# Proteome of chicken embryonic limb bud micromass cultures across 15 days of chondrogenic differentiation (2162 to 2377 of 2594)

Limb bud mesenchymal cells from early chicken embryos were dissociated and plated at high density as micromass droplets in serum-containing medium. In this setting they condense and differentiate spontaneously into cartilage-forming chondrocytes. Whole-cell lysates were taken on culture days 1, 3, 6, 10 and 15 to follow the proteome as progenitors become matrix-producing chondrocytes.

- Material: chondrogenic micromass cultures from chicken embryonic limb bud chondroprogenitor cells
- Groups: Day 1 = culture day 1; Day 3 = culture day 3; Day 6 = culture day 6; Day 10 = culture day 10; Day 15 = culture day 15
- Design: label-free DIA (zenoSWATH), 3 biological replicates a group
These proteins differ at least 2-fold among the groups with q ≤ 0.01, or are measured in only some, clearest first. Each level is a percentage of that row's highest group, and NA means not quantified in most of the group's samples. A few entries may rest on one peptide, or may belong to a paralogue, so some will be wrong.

FRMD6 (FERM domain-containing protein): Day 1 = 55, Day 3 = 100, Day 6 = 65, Day 10 = 30, Day 15 = NA; MED16 (Mediator of RNA polymerase II transcription subunit 16): Day 1 = 100, Day 3 = 88, Day 6 = 72, Day 10 = 59, Day 15 = 41; CNOT11 (CCR4-NOT transcription complex subunit 11): Day 1 = 100, Day 3 = 51, Day 6 = 39, Day 10 = NA, Day 15 = NA; DCAF13 (DDB1- and CUL4-associated factor 13): Day 1 = 100, Day 3 = 68, Day 6 = 41, Day 10 = 52, Day 15 = 58; TWF1 (Uncharacterized protein): Day 1 = 48, Day 3 = 77, Day 6 = 81, Day 10 = 91, Day 15 = 100; GLDC (Glycine cleavage system P protein): Day 1 = 100, Day 3 = 50, Day 6 = 36, Day 10 = NA, Day 15 = NA; GANF (Homeobox domain-containing protein): Day 1 = 54, Day 3 = 88, Day 6 = 100, Day 10 = 45, Day 15 = 48; OGFOD3 (Fe2OG dioxygenase domain-containing protein): Day 1 = 40, Day 3 = 68, Day 6 = 100, Day 10 = 47, Day 15 = 51; MTHFD2 (Methenyltetrahydrofolate cyclohydrolase): Day 1 = 100, Day 3 = 52, Day 6 = 45, Day 10 = 62, Day 15 = 74; CD99 (Uncharacterized protein): Day 1 = 27, Day 3 = NA, Day 6 = NA, Day 10 = 95, Day 15 = 100; BPGM (Phosphoglycerate mutase): Day 1 = 38, Day 3 = 50, Day 6 = 100, Day 10 = 73, Day 15 = 83; BIN1 (Uncharacterized protein): Day 1 = 100, Day 3 = 61, Day 6 = 39, Day 10 = 79, Day 15 = 40; LOC770392 (Uncharacterized protein): Day 1 = 100, Day 3 = 45, Day 6 = 28, Day 10 = 59, Day 15 = 60; F1NG21 (SpoU_sub_bind domain-containing protein): Day 1 = 100, Day 3 = 50, Day 6 = 32, Day 10 = 41, Day 15 = 71; POLD3 (DNA polymerase delta subunit 3): Day 1 = 100, Day 3 = 37, Day 6 = 29, Day 10 = NA, Day 15 = NA; EPN2 (ENTH domain-containing protein): Day 1 = 100, Day 3 = 34, Day 6 = 52, Day 10 = 60, Day 15 = 44; DCHS1 (Uncharacterized protein): Day 1 = 27, Day 3 = NA, Day 6 = NA, Day 10 = 100, Day 15 = NA; SUPT4H1 (Spt4 domain-containing protein): Day 1 = 90, Day 3 = 100, Day 6 = 85, Day 10 = 60, Day 15 = 44; SLC30A6 (Zinc transporter 6): Day 1 = 35, Day 3 = 78, Day 6 = 97, Day 10 = 100, Day 15 = NA; EMC8 (MPN domain-containing protein): Day 1 = 100, Day 3 = 55, Day 6 = 44, Day 10 = 64, Day 15 = 73; CDK13 (Protein kinase domain-containing protein): Day 1 = 100, Day 3 = 32, Day 6 = NA, Day 10 = NA, Day 15 = NA; L2HGDH (DAO domain-containing protein): Day 1 = 39, Day 3 = 52, Day 6 = 92, Day 10 = 100, Day 15 = 74; TOR1AIP1 (Uncharacterized protein): Day 1 = 100, Day 3 = 46, Day 6 = 62, Day 10 = 78, Day 15 = 80.
P3H3 (WD_REPEATS_REGION domain-containing protein): Day 1 = 43, Day 3 = 84, Day 6 = 100, Day 10 = 87, Day 15 = 100; GRPEL2 (Uncharacterized protein): Day 1 = 100, Day 3 = NA, Day 6 = NA, Day 10 = 28, Day 15 = 78; A0A3Q2U702 (Limb and CNS expressed 1 like): Day 1 = 90, Day 3 = 100, Day 6 = 63, Day 10 = 43, Day 15 = 41; ENOPH1 (Enolase-phosphatase E1): Day 1 = 47, Day 3 = 74, Day 6 = 100, Day 10 = 83, Day 15 = 66; HIP1R (Uncharacterized protein): Day 1 = 65, Day 3 = 68, Day 6 = 44, Day 10 = 100, Day 15 = 90; LARP4 (HTH La-type RNA-binding domain-containing protein): Day 1 = 100, Day 3 = 71, Day 6 = 50, Day 10 = 65, Day 15 = 49; TMPPE (Transmembrane protein with metallophosphoesterase domain): Day 1 = 44, Day 3 = 85, Day 6 = 100, Day 10 = 90, Day 15 = 76; ND2 (NADH-ubiquinone oxidoreductase chain 2): Day 1 = 78, Day 3 = 79, Day 6 = 100, Day 10 = 52, Day 15 = 45; MGME1 (PDDEXK_1 domain-containing protein): Day 1 = 80, Day 3 = 100, Day 6 = 72, Day 10 = 61, Day 15 = 31; FBP1 (Fructose-bisphosphatase): Day 1 = 34, Day 3 = 61, Day 6 = 100, Day 10 = 63, Day 15 = 52; PIK3C2B (Phosphatidylinositol-4-phosphate 3-kinase): Day 1 = 60, Day 3 = 51, Day 6 = 41, Day 10 = 75, Day 15 = 100; NEXN (Ig-like domain-containing protein): Day 1 = 50, Day 3 = 56, Day 6 = 66, Day 10 = 41, Day 15 = 100; A0A1D5P3J7 (Pyr_redox_2 domain-containing protein): Day 1 = 100, Day 3 = 69, Day 6 = 53, Day 10 = 35, Day 15 = 50; DCUN1D5 (DCN1-like protein): Day 1 = 100, Day 3 = 83, Day 6 = 49, Day 10 = 58, Day 15 = 44; KLC1 (Kinesin light chain): Day 1 = 100, Day 3 = 59, Day 6 = 45, Day 10 = 58, Day 15 = 56; RBM33 (RRM domain-containing protein): Day 1 = 100, Day 3 = 40, Day 6 = NA, Day 10 = 39, Day 15 = 47; CCNB1 (Cyclin N-terminal domain-containing protein): Day 1 = 100, Day 3 = 39, Day 6 = NA, Day 10 = NA, Day 15 = NA; CPNE2 (Uncharacterized protein): Day 1 = 42, Day 3 = 80, Day 6 = 100, Day 10 = 83, Day 15 = 55; PEF1 (Uncharacterized protein): Day 1 = 40, Day 3 = 64, Day 6 = 44, Day 10 = 95, Day 15 = 100; UTP4 (WD_REPEATS_REGION domain-containing protein): Day 1 = 100, Day 3 = 58, Day 6 = 50, Day 10 = 50, Day 15 = 51; ANKS1A (Uncharacterized protein): Day 1 = 100, Day 3 = 33, Day 6 = 34, Day 10 = 33, Day 15 = 36; ADAL (A_deaminase domain-containing protein): Day 1 = 100, Day 3 = 85, Day 6 = 72, Day 10 = 40, Day 15 = NA; C4H4orf33 (Uncharacterized protein): Day 1 = 68, Day 3 = 42, Day 6 = 100, Day 10 = 89, Day 15 = 99.
UBXN7 (UBX domain-containing protein): Day 1 = 100, Day 3 = 33, Day 6 = 31, Day 10 = 39, Day 15 = NA; ISLR (Ig-like domain-containing protein): Day 1 = 100, Day 3 = NA, Day 6 = 33, Day 10 = 33, Day 15 = NA; PBLD (Uncharacterized protein): Day 1 = 45, Day 3 = 67, Day 6 = 69, Day 10 = 63, Day 15 = 100; HSD17B7 (Uncharacterized protein): Day 1 = 100, Day 3 = 93, Day 6 = 76, Day 10 = 63, Day 15 = 46; LAMTOR3 (Ragulator complex protein LAMTOR3): Day 1 = 70, Day 3 = 48, Day 6 = 100, Day 10 = 67, Day 15 = 74; OCIAD2 (OCIA domain-containing protein): Day 1 = 47, Day 3 = 64, Day 6 = 70, Day 10 = 84, Day 15 = 100; MRPS35 (MRP-S28 domain-containing protein): Day 1 = 100, Day 3 = 49, Day 6 = 48, Day 10 = 47, Day 15 = 46; OCRL (Phosphoinositide 5-phosphatase): Day 1 = 88, Day 3 = 100, Day 6 = 66, Day 10 = 60, Day 15 = 45; MRPS30 (Uncharacterized protein): Day 1 = 100, Day 3 = 50, Day 6 = 53, Day 10 = 44, Day 15 = 40; ARMC6 (Uncharacterized protein): Day 1 = 100, Day 3 = 70, Day 6 = 48, Day 10 = 62, Day 15 = 62; WNT16 (Protein Wnt): Day 1 = 100, Day 3 = NA, Day 6 = 83, Day 10 = 58, Day 15 = 49; RECQL (ATP-dependent DNA helicase): Day 1 = 100, Day 3 = 65, Day 6 = 64, Day 10 = 39, Day 15 = 51; R4R035 (Envelope polyprotein): Day 1 = 47, Day 3 = 33, Day 6 = 53, Day 10 = 100, Day 15 = 77; RXRA (Uncharacterized protein): Day 1 = 100, Day 3 = 97, Day 6 = 86, Day 10 = 69, Day 15 = 41; A0A1D5PZZ6 (WD_REPEATS_REGION domain-containing protein): Day 1 = NA, Day 3 = 86, Day 6 = 100, Day 10 = NA, Day 15 = 31; SELENBP1L3 (Uncharacterized protein): Day 1 = 32, Day 3 = 78, Day 6 = NA, Day 10 = 100, Day 15 = NA; SPAG1 (Uncharacterized protein): Day 1 = NA, Day 3 = NA, Day 6 = 32, Day 10 = 93, Day 15 = 100; CALCOCO2 (SKICH domain-containing protein): Day 1 = 44, Day 3 = 46, Day 6 = 44, Day 10 = 80, Day 15 = 100; CLK4 (Protein kinase domain-containing protein): Day 1 = 69, Day 3 = 63, Day 6 = 44, Day 10 = 100, Day 15 = 93; PARVB (Uncharacterized protein): Day 1 = 100, Day 3 = 63, Day 6 = 86, Day 10 = 51, Day 15 = 45; LOC101751687 (RanBP2-type domain-containing protein): Day 1 = 100, Day 3 = 32, Day 6 = 44, Day 10 = NA, Day 15 = NA; POGZ (Uncharacterized protein): Day 1 = 100, Day 3 = 62, Day 6 = 51, Day 10 = 36, Day 15 = 35; RCJMB04_15c17 (PPM-type phosphatase domain-containing protein): Day 1 = 82, Day 3 = 35, Day 6 = 53, Day 10 = 40, Day 15 = 100.
ANAPC4 (Anaphase-promoting complex subunit 4): Day 1 = 100, Day 3 = 75, Day 6 = 68, Day 10 = 48, Day 15 = 39; ASPG (Asparaginase): Day 1 = 100, Day 3 = 83, Day 6 = 40, Day 10 = NA, Day 15 = 35; FAAH2 (Amidase domain-containing protein): Day 1 = 100, Day 3 = 59, Day 6 = 39, Day 10 = 50, Day 15 = 48; STXBP5 (Uncharacterized protein): Day 1 = 35, Day 3 = 72, Day 6 = 70, Day 10 = 100, Day 15 = 95; MRPL53 (Uncharacterized protein): Day 1 = 100, Day 3 = 36, Day 6 = 37, Day 10 = 67, Day 15 = 51; E2F4 (E2F transcription factor 4): Day 1 = 100, Day 3 = 37, Day 6 = NA, Day 10 = NA, Day 15 = NA; PHRF1 (Uncharacterized protein): Day 1 = 61, Day 3 = 100, Day 6 = 50, Day 10 = 30, Day 15 = NA; MRPL41 (Uncharacterized protein): Day 1 = 100, Day 3 = 47, Day 6 = 51, Day 10 = 56, Day 15 = 37; GTF2A2 (Transcription initiation factor IIA subunit 2): Day 1 = 50, Day 3 = 93, Day 6 = 100, Day 10 = 81, Day 15 = 74; RCJMB04_9n20 (Isocitrate dehydrogenase): Day 1 = 60, Day 3 = 46, Day 6 = 40, Day 10 = 100, Day 15 = 62; C14H16orf62 (VPS35 endosomal protein-sorting factor-like): Day 1 = 47, Day 3 = 67, Day 6 = 89, Day 10 = 89, Day 15 = 100; AGPAT5 (PlsC domain-containing protein): Day 1 = 48, Day 3 = 79, Day 6 = 78, Day 10 = 81, Day 15 = 100; TMEM38A (Trimeric intracellular cation channel type A): Day 1 = 33, Day 3 = 79, Day 6 = 100, Day 10 = 93, Day 15 = 51; INTS12 (Integrator complex subunit 12): Day 1 = 100, Day 3 = 42, Day 6 = 32, Day 10 = NA, Day 15 = NA; BCCIP (Protein BCCIP homolog): Day 1 = 100, Day 3 = 63, Day 6 = 46, Day 10 = 57, Day 15 = 60; DAAM1 (Disheveled-associated activator of morphogenesis 2): Day 1 = 44, Day 3 = 87, Day 6 = 92, Day 10 = 100, Day 15 = 49; RCJMB04_5h22 (PHD-type domain-containing protein): Day 1 = 100, Day 3 = 65, Day 6 = 33, Day 10 = 59, Day 15 = NA; RCJMB04_18c10 (RING-type E3 ubiquitin transferase): Day 1 = 100, Day 3 = 89, Day 6 = 92, Day 10 = 58, Day 15 = 44; LONP2 (Lon protease homolog 2, peroxisomal): Day 1 = 57, Day 3 = 54, Day 6 = 48, Day 10 = 92, Day 15 = 100; PHLDB2 (PH domain-containing protein): Day 1 = 100, Day 3 = 72, Day 6 = 73, Day 10 = 46, Day 15 = 47; SYNJ2BP (PDZ domain-containing protein): Day 1 = 41, Day 3 = 77, Day 6 = 51, Day 10 = 75, Day 15 = 100; MAT1A (Methionine adenosyltransferase): Day 1 = 89, Day 3 = 66, Day 6 = 53, Day 10 = 49, Day 15 = 100; ZC3HC1 (Uncharacterized protein): Day 1 = 100, Day 3 = 41, Day 6 = 69, Day 10 = 63, Day 15 = 49.
A0A1L1RPR3 (WD repeat domain 13): Day 1 = 45, Day 3 = 77, Day 6 = 100, Day 10 = 87, Day 15 = 97; HYKK (APH domain-containing protein): Day 1 = 35, Day 3 = 31, Day 6 = 100, Day 10 = 56, Day 15 = NA; LOC107049895 (Letm1 RBD domain-containing protein): Day 1 = 43, Day 3 = 61, Day 6 = 92, Day 10 = 82, Day 15 = 100; A0A3Q2UJS8 (Thymidylat_synt domain-containing protein): Day 1 = 100, Day 3 = 31, Day 6 = NA, Day 10 = NA, Day 15 = NA; LOC107057625 (Uncharacterized protein): Day 1 = 83, Day 3 = 100, Day 6 = 64, Day 10 = 68, Day 15 = 42; AGO1 (Protein argonaute-2): Day 1 = 48, Day 3 = 65, Day 6 = 95, Day 10 = 86, Day 15 = 100; NFAT5 (RHD domain-containing protein): Day 1 = 37, Day 3 = NA, Day 6 = NA, Day 10 = 100, Day 15 = 76; THOC5 (THO complex subunit 5 homolog): Day 1 = 100, Day 3 = 65, Day 6 = 47, Day 10 = 59, Day 15 = 61; RCJMB04_33c16 (Polysacc_synt_4 domain-containing protein): Day 1 = 71, Day 3 = 100, Day 6 = 71, Day 10 = 44, Day 15 = 63; PTTG1IP (Uncharacterized protein): Day 1 = 41, Day 3 = 33, Day 6 = 43, Day 10 = 89, Day 15 = 100; WDR4 (tRNA (guanine-N(7)-)-methyltransferase non-catalytic subunit WDR4): Day 1 = 84, Day 3 = 48, Day 6 = 69, Day 10 = 52, Day 15 = 100; MTR (5-methyltetrahydrofolate--homocysteine methyltransferase): Day 1 = 41, Day 3 = 44, Day 6 = 43, Day 10 = 100, Day 15 = 79; GPR180 (GpcrRhopsn4 domain-containing protein): Day 1 = 40, Day 3 = 62, Day 6 = 100, Day 10 = 71, Day 15 = 80; SMPD2 (Endo/exonuclease/phosphatase domain-containing protein): Day 1 = 43, Day 3 = 74, Day 6 = 100, Day 10 = 80, Day 15 = 93; PALD1 (Paladin): Day 1 = 82, Day 3 = 100, Day 6 = 72, Day 10 = 63, Day 15 = 44; NOS1AP (PID domain-containing protein): Day 1 = 72, Day 3 = 37, Day 6 = 64, Day 10 = 100, Day 15 = NA; RHOJ (Uncharacterized protein): Day 1 = 36, Day 3 = 68, Day 6 = 80, Day 10 = 96, Day 15 = 100; MRPL12 (Uncharacterized protein): Day 1 = 100, Day 3 = 42, Day 6 = 50, Day 10 = 40, Day 15 = 55; CEP131 (Uncharacterized protein): Day 1 = 100, Day 3 = 89, Day 6 = 46, Day 10 = 92, Day 15 = 96; IGSF3 (Uncharacterized protein): Day 1 = 86, Day 3 = 100, Day 6 = 79, Day 10 = 45, Day 15 = NA; DCK (Deoxycytidine kinase): Day 1 = 96, Day 3 = 100, Day 6 = 80, Day 10 = 37, Day 15 = 77; RCJMB04_3o14 (Sorting nexin-2): Day 1 = 61, Day 3 = 45, Day 6 = 59, Day 10 = 78, Day 15 = 100; MLF2 (Uncharacterized protein): Day 1 = 100, Day 3 = 46, Day 6 = 34, Day 10 = 67, Day 15 = 38.
GEMIN2 (Gem-associated protein 2): Day 1 = 100, Day 3 = 50, Day 6 = 45, Day 10 = 56, Day 15 = 59; TBCA (Tubulin-specific chaperone A): Day 1 = 49, Day 3 = 70, Day 6 = 65, Day 10 = 70, Day 15 = 100; LOC100859302 (TFIIS N-terminal domain-containing protein): Day 1 = 100, Day 3 = 82, Day 6 = 81, Day 10 = 49, Day 15 = 45; SOX5 (HMG box domain-containing protein): Day 1 = 92, Day 3 = 100, Day 6 = 65, Day 10 = 48, Day 15 = NA; CLYBL (HpcH_HpaI domain-containing protein): Day 1 = 43, Day 3 = 71, Day 6 = 100, Day 10 = 83, Day 15 = 98; STX5 (t-SNARE coiled-coil homology domain-containing protein): Day 1 = 100, Day 3 = 61, Day 6 = 40, Day 10 = 81, Day 15 = 72; RCJMB04_19f23 (Dolichyl-diphosphooligosaccharide--protein glycosyltransferase subunit KCP2): Day 1 = 40, Day 3 = 70, Day 6 = 81, Day 10 = 80, Day 15 = 100; HEATR3 (Uncharacterized protein): Day 1 = 100, Day 3 = 70, Day 6 = 58, Day 10 = 60, Day 15 = 45; AURKB (Aurora kinase): Day 1 = 100, Day 3 = 64, Day 6 = 37, Day 10 = NA, Day 15 = NA; ADPRHL (ADP-ribosylarginine hydrolase): Day 1 = 36, Day 3 = 83, Day 6 = 100, Day 10 = 64, Day 15 = NA; COL4A2 (Collagen IV NC1 domain-containing protein): Day 1 = 54, Day 3 = 36, Day 6 = 100, Day 10 = NA, Day 15 = 75; PPP3R1 (Protein phospatase 3 regulatory subunit B alpha isoform type 1): Day 1 = 32, Day 3 = 57, Day 6 = 65, Day 10 = 89, Day 15 = 100; PITHD1 (PITH domain-containing protein): Day 1 = 47, Day 3 = 100, Day 6 = 95, Day 10 = 76, Day 15 = 85; CWF19L2 (Uncharacterized protein): Day 1 = 64, Day 3 = 74, Day 6 = 42, Day 10 = 96, Day 15 = 100; PDF (Peptide deformylase): Day 1 = 60, Day 3 = 40, Day 6 = 42, Day 10 = 100, Day 15 = NA; TGFBR2 (Serine/threonine-protein kinase receptor): Day 1 = 31, Day 3 = NA, Day 6 = 57, Day 10 = 100, Day 15 = NA; PHF3 (Uncharacterized protein): Day 1 = 100, Day 3 = 68, Day 6 = 59, Day 10 = 39, Day 15 = 40; LOC100857850 (Uncharacterized protein): Day 1 = 94, Day 3 = 100, Day 6 = 38, Day 10 = NA, Day 15 = NA; SURF2 (Uncharacterized protein): Day 1 = 100, Day 3 = 97, Day 6 = 64, Day 10 = 35, Day 15 = 53; EXD2 (3'-5' exonuclease domain-containing protein): Day 1 = 78, Day 3 = 100, Day 6 = 63, Day 10 = 46, Day 15 = NA; RPAP1 (Uncharacterized protein): Day 1 = 89, Day 3 = 100, Day 6 = 77, Day 10 = 65, Day 15 = 48; DYNLRB1 (Dynein light chain roadblock): Day 1 = 100, Day 3 = 47, Day 6 = 54, Day 10 = 73, Day 15 = 65; ITGA11 (VWFA domain-containing protein): Day 1 = 72, Day 3 = 92, Day 6 = 90, Day 10 = 100, Day 15 = 45.
BRD1 (Uncharacterized protein): Day 1 = 100, Day 3 = 63, Day 6 = 39, Day 10 = 38, Day 15 = NA; cRac1B (small monomeric GTPase): Day 1 = 43, Day 3 = 54, Day 6 = 84, Day 10 = 77, Day 15 = 100; PANK4 (4'-phosphopantetheine phosphatase): Day 1 = 47, Day 3 = 72, Day 6 = 97, Day 10 = 100, Day 15 = 96; NEU2 (Exo-alpha-sialidase): Day 1 = 36, Day 3 = 78, Day 6 = 52, Day 10 = 94, Day 15 = 100; FMNL2 (Uncharacterized protein): Day 1 = 71, Day 3 = 87, Day 6 = 100, Day 10 = 62, Day 15 = 50; EBF2 (IPT/TIG domain-containing protein): Day 1 = 67, Day 3 = 100, Day 6 = 65, Day 10 = NA, Day 15 = NA; DDX31 (Uncharacterized protein): Day 1 = 100, Day 3 = 71, Day 6 = 55, Day 10 = 44, Day 15 = 52; FAM45A (UDENN domain-containing protein): Day 1 = 48, Day 3 = 72, Day 6 = 100, Day 10 = 84, Day 15 = 89; SFMBT1 (SAM domain-containing protein): Day 1 = 50, Day 3 = 71, Day 6 = 89, Day 10 = 90, Day 15 = 100; DDRGK1 (DDRGK domain-containing protein 1): Day 1 = 100, Day 3 = 36, Day 6 = 55, Day 10 = 50, Day 15 = 78; NCS1 (Neuronal calcium sensor 1): Day 1 = 49, Day 3 = 100, Day 6 = 95, Day 10 = 33, Day 15 = 50; SLC35B4 (Uncharacterized protein): Day 1 = 39, Day 3 = 66, Day 6 = 100, Day 10 = 69, Day 15 = 68; USP12 (USP domain-containing protein): Day 1 = 48, Day 3 = 59, Day 6 = 73, Day 10 = 83, Day 15 = 100; GXYLT1 (Glucoside xylosyltransferase 1): Day 1 = 100, Day 3 = 99, Day 6 = 91, Day 10 = 98, Day 15 = 50; EI24 (Uncharacterized protein): Day 1 = 100, Day 3 = 45, Day 6 = 72, Day 10 = 51, Day 15 = 41; A0A1D5NYP5 (Cytochrome P450 family 7 subfamily B member 1): Day 1 = 49, Day 3 = 39, Day 6 = 100, Day 10 = 35, Day 15 = NA; MPP1 (55 kDa erythrocyte membrane protein): Day 1 = 100, Day 3 = 93, Day 6 = 69, Day 10 = 69, Day 15 = 41; IKBKAP (Elongator complex protein 1): Day 1 = 100, Day 3 = 67, Day 6 = 62, Day 10 = 40, Day 15 = NA; Q71UZ3 (Casein kinase 1 alpha isoform): Day 1 = 100, Day 3 = 98, Day 6 = 67, Day 10 = 63, Day 15 = 48; MAN2A2 (Alpha-mannosidase): Day 1 = 48, Day 3 = 81, Day 6 = 92, Day 10 = 100, Day 15 = 40; LOC112533501 (Uncharacterized protein): Day 1 = 35, Day 3 = 99, Day 6 = 85, Day 10 = 100, Day 15 = NA; V9GW33 (Matrix-remodelling associated 5): Day 1 = 100, Day 3 = 39, Day 6 = 54, Day 10 = 94, Day 15 = NA; PRKCB (Protein kinase C): Day 1 = 48, Day 3 = 100, Day 6 = 80, Day 10 = 100, Day 15 = 45.
FANCI (Fanconi anemia group I protein): Day 1 = 38, Day 3 = 44, Day 6 = 64, Day 10 = 33, Day 15 = 100; TSPAN9 (Tetraspanin): Day 1 = 53, Day 3 = 41, Day 6 = 78, Day 10 = 100, Day 15 = 49; NSMAF (Uncharacterized protein): Day 1 = 100, Day 3 = 53, Day 6 = 36, Day 10 = 48, Day 15 = 64; PARP4: Day 1 = 47, Day 3 = 69, Day 6 = 92, Day 10 = 86, Day 15 = 100; CDC27 (Uncharacterized protein): Day 1 = 100, Day 3 = 78, Day 6 = 41, Day 10 = 53, Day 15 = NA; DDHD2 (DDHD domain-containing protein): Day 1 = 38, Day 3 = 68, Day 6 = 98, Day 10 = 100, Day 15 = 83; COQ5 (2-methoxy-6-polyprenyl-1,4-benzoquinol methylase, mitochondrial): Day 1 = 100, Day 3 = 62, Day 6 = 79, Day 10 = 68, Day 15 = 32; GOLIM4 (Uncharacterized protein): Day 1 = 69, Day 3 = 44, Day 6 = 38, Day 10 = 93, Day 15 = 100; GPM6B (Uncharacterized protein): Day 1 = 61, Day 3 = 53, Day 6 = 100, Day 10 = 59, Day 15 = 37; ELF2 (ETS domain-containing protein): Day 1 = 100, Day 3 = NA, Day 6 = 33, Day 10 = NA, Day 15 = NA; SNRNP27 (U4/U6.U5 small nuclear ribonucleoprotein 27 kDa protein): Day 1 = 100, Day 3 = 35, Day 6 = NA, Day 10 = 42, Day 15 = NA; A0A3Q2U296 (Uncharacterized protein): Day 1 = 46, Day 3 = 100, Day 6 = 99, Day 10 = 68, Day 15 = 62; CBR3 (Uncharacterized protein): Day 1 = 42, Day 3 = 44, Day 6 = 63, Day 10 = 89, Day 15 = 100; PRKCE (Protein kinase C): Day 1 = 34, Day 3 = 59, Day 6 = 100, Day 10 = NA, Day 15 = NA; DET1 (Uncharacterized protein): Day 1 = 35, Day 3 = 49, Day 6 = 49, Day 10 = NA, Day 15 = 100; JMJD1C (JmjC domain-containing protein): Day 1 = 100, Day 3 = NA, Day 6 = NA, Day 10 = 39, Day 15 = NA; CCDC167 (Coiled-coil domain-containing protein 167): Day 1 = 86, Day 3 = 100, Day 6 = 42, Day 10 = 46, Day 15 = 38; A0A3Q2TXU7 (Uncharacterized protein): Day 1 = 100, Day 3 = 76, Day 6 = 39, Day 10 = 33, Day 15 = NA; MYL6 (Myosin light polypeptide 6): Day 1 = 100, Day 3 = 48, Day 6 = 67, Day 10 = 81, Day 15 = 90; RNF5 (RING-type domain-containing protein): Day 1 = 34, Day 3 = NA, Day 6 = 41, Day 10 = 100, Day 15 = NA; DPH5 (Diphthine methyl ester synthase): Day 1 = 51, Day 3 = 63, Day 6 = 100, Day 10 = 66, Day 15 = 49; FNDC3A (Fibronectin type-III domain-containing protein 3a): Day 1 = 35, Day 3 = 69, Day 6 = 100, Day 10 = 55, Day 15 = 53; P2RX4 (P2X purinoceptor): Day 1 = 43, Day 3 = 40, Day 6 = 48, Day 10 = 60, Day 15 = 100.
MEST (AB hydrolase-1 domain-containing protein): Day 1 = 39, Day 3 = 72, Day 6 = 100, Day 10 = 70, Day 15 = 46; KCTD1 (BTB domain-containing protein): Day 1 = 100, Day 3 = 89, Day 6 = 37, Day 10 = NA, Day 15 = NA; CASP9 (Uncharacterized protein): Day 1 = 47, Day 3 = 56, Day 6 = 90, Day 10 = 100, Day 15 = 90; C4HCXorf57 (Uncharacterized protein): Day 1 = NA, Day 3 = 49, Day 6 = 38, Day 10 = 68, Day 15 = 100; TECPR2 (Uncharacterized protein): Day 1 = 36, Day 3 = 47, Day 6 = 100, Day 10 = 51, Day 15 = NA; SNX11 (PX domain-containing protein): Day 1 = 39, Day 3 = 69, Day 6 = 71, Day 10 = 92, Day 15 = 100; PROS1 (Vitamin K-dependent protein S): Day 1 = 38, Day 3 = 77, Day 6 = 100, Day 10 = 84, Day 15 = 94; TAOK3 (Serine/threonine-protein kinase TAO3): Day 1 = 50, Day 3 = 48, Day 6 = 35, Day 10 = 100, Day 15 = 80; LOC107057310 (Uncharacterized protein): Day 1 = 77, Day 3 = 100, Day 6 = 50, Day 10 = 83, Day 15 = 76; RFX2 (RFX-type winged-helix domain-containing protein): Day 1 = 100, Day 3 = 62, Day 6 = 46, Day 10 = 46, Day 15 = NA; TJP2 (Uncharacterized protein): Day 1 = 70, Day 3 = 53, Day 6 = 50, Day 10 = 70, Day 15 = 100; INTS10 (Integrator complex subunit 10): Day 1 = 100, Day 3 = 60, Day 6 = 48, Day 10 = 51, Day 15 = 65; MTPAP (Uncharacterized protein): Day 1 = 100, Day 3 = 53, Day 6 = 42, Day 10 = 44, Day 15 = 42; ARFIP2 (AH domain-containing protein): Day 1 = 100, Day 3 = 37, Day 6 = NA, Day 10 = NA, Day 15 = NA; MICAL2 (F-actin monooxygenase): Day 1 = NA, Day 3 = NA, Day 6 = 36, Day 10 = 46, Day 15 = 100; ITCH (E3 ubiquitin-protein ligase): Day 1 = 100, Day 3 = 73, Day 6 = 69, Day 10 = 65, Day 15 = 37; ITPR1 (Uncharacterized protein): Day 1 = 46, Day 3 = 71, Day 6 = 86, Day 10 = 100, Day 15 = 99; F1NQU1 (Kelch repeat and BTB domain containing 11): Day 1 = 100, Day 3 = 91, Day 6 = 67, Day 10 = 47, Day 15 = NA; PATZ1 (Uncharacterized protein): Day 1 = 100, Day 3 = 41, Day 6 = NA, Day 10 = NA, Day 15 = NA; TRIM33 (Tripartite motif containing 33): Day 1 = 100, Day 3 = 77, Day 6 = 37, Day 10 = 56, Day 15 = 44; MED14 (Mediator of RNA polymerase II transcription subunit 14): Day 1 = 100, Day 3 = 93, Day 6 = 69, Day 10 = 55, Day 15 = 46; EYA4 (Eyes absent homolog): Day 1 = 35, Day 3 = 79, Day 6 = 100, Day 10 = 57, Day 15 = NA; TEX264 (Uncharacterized protein): Day 1 = 40, Day 3 = 56, Day 6 = 80, Day 10 = 100, Day 15 = 98.
SLC30A9 (Solute carrier family 30 member 9): Day 1 = 40, Day 3 = 56, Day 6 = 82, Day 10 = 93, Day 15 = 100; CCNT1 (Cyclin-T1): Day 1 = 100, Day 3 = 80, Day 6 = 68, Day 10 = 52, Day 15 = 41; SPATS2 (Uncharacterized protein): Day 1 = 100, Day 3 = 47, Day 6 = 47, Day 10 = 71, Day 15 = 69; LRRC40 (Leucine-rich repeat-containing protein 40): Day 1 = 100, Day 3 = 83, Day 6 = 82, Day 10 = 46, Day 15 = 49; NUSAP1 (Nucleolar and spindle-associated protein 1): Day 1 = 100, Day 3 = 36, Day 6 = NA, Day 10 = NA, Day 15 = NA; TMEM223 (Uncharacterized protein): Day 1 = 100, Day 3 = 73, Day 6 = 67, Day 10 = 63, Day 15 = 41; APIP (Methylthioribulose-1-phosphate dehydratase): Day 1 = 100, Day 3 = 100, Day 6 = 89, Day 10 = 52, Day 15 = 40; MRPS23 (MRP-S23 domain-containing protein): Day 1 = 100, Day 3 = 65, Day 6 = 48, Day 10 = 76, Day 15 = 62; DENND6A (Protein DENND6A): Day 1 = 100, Day 3 = 54, Day 6 = 39, Day 10 = 39, Day 15 = NA.